# Protein levels in FLCN-positive and FLCN-knockout human RPTEC/TERT1 renal tubular cells and HCT116 colon cancer cells (1 to 176 of 352)

Folliculin (FLCN) is the tumour suppressor mutated in Birt–Hogg–Dubé syndrome, which predisposes to kidney cancer. FLCN is involved in nutrient signalling through mTORC1 and in keeping the lysosomal transcription factors TFEB and TFE3 phosphorylated and out of the nucleus. FLCN was knocked out by CRISPR/Cas9 in hTERT-immortalized human renal proximal tubular epithelial cells (RPTEC/TERT1) that already lacked TP53. These knockout cells were profiled alongside FLCN-intact parental, Cas9-expressing and TP53-knockout lines, with the colorectal cancer line HCT116 included as an unrelated reference.

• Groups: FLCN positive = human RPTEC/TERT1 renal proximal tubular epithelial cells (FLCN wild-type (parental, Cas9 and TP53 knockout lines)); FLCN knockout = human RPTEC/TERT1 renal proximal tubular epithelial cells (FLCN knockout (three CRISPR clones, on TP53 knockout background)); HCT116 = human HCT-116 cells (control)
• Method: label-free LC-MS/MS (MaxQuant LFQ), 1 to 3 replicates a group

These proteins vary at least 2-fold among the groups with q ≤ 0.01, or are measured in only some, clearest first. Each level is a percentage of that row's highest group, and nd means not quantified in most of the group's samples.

| gene | FLCN positive | FLCN knockout | HCT116 |
| --- | --- | --- | --- |
| VIM/DES/PRPH/… | 100 | 65 | <1 |
| LCP1 | 5 | 100 | <1 |
| AHNAK | 100 | 86 | 2 |
| TJP2 | 46 | 100 | 2 |
| GSN | 100 | 85 | 2 |
| SQOR | 62 | 100 | 2 |
| AKR1B1 | 50 | 100 | 3 |
| PDIA6 | 100 | 77 | 2 |
| CKB | nd | 1 | 100 |
| TUBB3/TUBB1 | 100 | 82 | 4 |
| LAMC1/LAMC3 | 100 | 88 | 4 |
| ABHD10 | 4 | 5 | 100 |
| MACF1 | 92 | 100 | 5 |
| CRIP2 | 100 | 30 | 5 |
| CD2AP | 100 | 59 | 4 |
| GLRX3 | 59 | 100 | 6 |
| PALLD/MYPN | 44 | 3 | 100 |
| LPP | 100 | 91 | 5 |
| GFPT1/GFPT2 | 49 | 100 | 7 |
| TNKS1BP1 | 100 | 82 | 7 |
| NAPA/NAPB | 64 | 100 | 10 |
| CD59 | 100 | 77 | 10 |
| ISYNA1 | 5 | nd | 100 |
| PLAU | 73 | 100 | 7 |
| AK5 | 7 | 100 | nd |
| OAS3 | 9 | 6 | 100 |
| TPP1 | 36 | 100 | 11 |
| TPM1 | 100 | 31 | 7 |
| MYOF | 80 | 100 | 7 |
| CTSB | 68 | 100 | 12 |
| CPOX | 10 | 15 | 100 |
| SOD2 | 33 | 100 | 6 |
| FKBP10 | 100 | 27 | 5 |
| GPX1 | 74 | 100 | 11 |
| ACSL1/ACSL6 | 52 | 100 | 5 |
| IGF2R | 66 | 100 | 9 |
| DNAJC13 | 64 | 100 | 11 |
| ZYX | 100 | 76 | 12 |
| ITPRID2 | nd | 8 | 100 |
| MYL12A/MYL12B/MYL9 | 100 | 60 | 11 |
| ARHGAP1 | 64 | 100 | 15 |
| FHL2 | 100 | 72 | 13 |
| CPSF1 | 14 | 10 | 100 |
| ETHE1 | 46 | 100 | 7 |
| NAGK | 63 | 100 | 15 |
| HSPH1 | 88 | 100 | 15 |
| DUSP3 | 49 | 100 | 14 |
| SLC3A2 | 12 | 8 | 100 |
| TMSB4X | 100 | 96 | 15 |
| SWAP70 | 57 | 100 | 13 |
| P4HA2 | 100 | 51 | 10 |
| NIBAN2 | 75 | 100 | 17 |
| MYH9/MYH7/MYH8/… | 100 | 61 | 12 |
| GPX4 | 73 | 100 | 13 |
| GEMIN5 | 21 | 14 | 100 |
| GRN | 41 | 100 | 13 |
| S100A11 | 92 | 100 | 17 |
| CNDP2 | 70 | 100 | 17 |
| CSRP1 | 100 | 69 | 15 |
| PPP1R12A | 100 | 78 | 14 |
| LSS | 52 | 100 | 9 |
| MVP | 63 | 100 | 14 |
| BOP1 | 27 | 16 | 100 |
| CTSD | 81 | 100 | 12 |
| ITGA3 | 73 | 100 | 15 |
| TAGLN2 | 100 | 54 | 10 |
| HEATR1 | 13 | 9 | 100 |
| PICALM/SNAP91 | 91 | 100 | 16 |
| GLS/GLS2 | 100 | 85 | 13 |
| MARCKS | 100 | 94 | 17 |
| LSG1 | nd | 12 | 100 |
| ENO2/ENO3 | 47 | 100 | 16 |
| WDHD1 | 37 | 13 | 100 |
| HK1/HK3 | 86 | 100 | 19 |
| PLEC | 100 | 70 | 20 |
| TLN1 | 82 | 100 | 18 |
| ELAC2 | 10 | 20 | 100 |
| MYO18A | 9 | 100 | 9 |
| VAC14 | 16 | 100 | nd |
| CAVIN1 | 100 | 90 | 18 |
| MYL6 | 100 | 62 | 15 |
| UBTF | 20 | 13 | 100 |
| VCL | 100 | 84 | 20 |
| PAWR | 100 | 67 | 17 |
| TUBA4A | 100 | 38 | 15 |
| ACTN1/ACTN2/ACTN3 | 100 | 56 | 15 |
| FABP5/FABP5P3 | 16 | 13 | 100 |
| ITGB1 | 89 | 100 | 21 |
| FLNB | 100 | 78 | 22 |
| CAPG | 52 | 100 | 11 |
| VAT1 | 26 | 100 | 21 |
| FLNA | 100 | 71 | 17 |
| TPM4 | 100 | 79 | 12 |
| ATP6V0A1 | 18 | 100 | 41 |
| ALCAM | 78 | 100 | 17 |
| DPYSL2 | 100 | 67 | 22 |
| PLOD3 | 50 | 100 | 19 |
| ILK | 100 | 79 | 16 |
| PDXK | 86 | 100 | 18 |
| GNAI2 | 93 | 100 | 21 |
| EPS8L2 | 84 | 100 | 18 |
| UGP2 | 100 | 96 | 19 |
| PDP1 | 16 | 23 | 100 |
| FDXR | 15 | nd | 100 |
| RRAGC/RRAGD | 24 | 100 | nd |
| PEPD | 40 | 100 | 24 |
| TXNDC9 | 97 | 100 | 18 |
| CORO1C/CORO6 | 100 | 93 | 18 |
| LGALS1 | 100 | 84 | 22 |
| MYL1/MYL3 | 100 | 79 | 18 |
| PON2 | 74 | 100 | 22 |
| CD44 | 80 | 100 | 21 |
| NCKAP1 | 89 | 100 | 24 |
| DDAH1 | 72 | 100 | 21 |
| VPS26A | 83 | 100 | 25 |
| HSDL2 | 37 | 100 | 18 |
| GOLGB1/CGAS | 52 | 100 | 16 |
| PDLIM5 | 40 | 20 | 100 |
| ARPC4 | 100 | 85 | 24 |
| SEPTIN10 | 75 | 100 | 26 |
| LGALS3BP | 17 | 21 | 100 |
| S100A10 | 100 | 84 | 22 |
| JMJD6 | nd | 18 | 100 |
| DHX30 | 24 | 27 | 100 |
| UBE2O | 23 | 21 | 100 |
| CALU | 51 | 100 | 22 |
| NPC2 | 62 | 100 | 25 |
| PARVA/PARVB | 100 | 73 | 24 |
| CAST | 100 | 100 | 26 |
| ADNP | 41 | 24 | 100 |
| NOP2 | 27 | 25 | 100 |
| CAPN2 | 100 | 95 | 30 |
| VASP | 98 | 100 | 25 |
| ARPC5 | 100 | 82 | 25 |
| CRYZ | 74 | 100 | 21 |
| EHMT1 | 100 | 92 | 21 |
| ARPC2 | 100 | 88 | 25 |
| SPTAN1 | 100 | 76 | 22 |
| EFHD2/EFHD1 | 89 | 100 | 21 |
| ADD1 | 100 | 52 | 23 |
| ANXA2/ANXA2P2 | 100 | 74 | 23 |
| PDLIM7 | 100 | 28 | 22 |
| DPP7 | 75 | 100 | 19 |
| NAT10 | 26 | 25 | 100 |
| GNPNAT1 | 100 | nd | 24 |
| MCM5 | 40 | 23 | 100 |
| GSTO1 | 29 | 100 | 46 |
| GNB2 | 82 | 100 | 28 |
| MSN | 100 | 87 | 26 |
| IQGAP1 | 100 | 99 | 29 |
| TRIP10 | 54 | 100 | 20 |
| CDKN2AIP | 100 | 51 | 25 |
| MTHFD1L | 59 | 24 | 100 |
| CASP3 | 100 | 77 | 25 |
| CNN2 | 100 | 79 | 25 |
| TOMM40 | 29 | 45 | 100 |
| POLR1C | 31 | 22 | 100 |
| PLS3 | 100 | 95 | 28 |
| AKR1A1 | 66 | 100 | 28 |
| UTP18 | nd | 22 | 100 |
| BLVRB | 25 | 100 | 53 |
| VDAC3 | 44 | 28 | 100 |
| SEC22B | 41 | 100 | 29 |
| SPTBN1 | 100 | 74 | 24 |
| HSPA1B/HSPA1A | 34 | 28 | 100 |
| MYH14 | 100 | nd | 27 |
| DDX54 | 36 | 28 | 100 |
| ESYT1 | 100 | 79 | 29 |
| CAPZA2 | 100 | 98 | 33 |
| ATXN10 | 100 | 87 | 31 |
| NIBAN1 | 37 | 100 | nd |
| NAA25 | 49 | 26 | 100 |
| CHORDC1 | 28 | 28 | 100 |
| ARHGEF2 | 50 | 100 | 31 |
| WDR43 | 29 | 26 | 100 |
| RSU1 | 100 | 85 | 29 |

Vimentin, AHNAK, gelsolin and laminin gamma-1 are abundant in both groups of renal tubular cells but low in HCT116, which fits mesenchymal-like features of cultured tubular epithelium against a colon carcinoma line. Creatine kinase B is high in HCT116 and was not detected in the FLCN-positive renal lines. Plastin-2 (LCP1) is far higher in the FLCN-knockout group; because the knockouts are separate single-cell clones on a TP53-null background, such differences may partly reflect clonal variation rather than FLCN loss.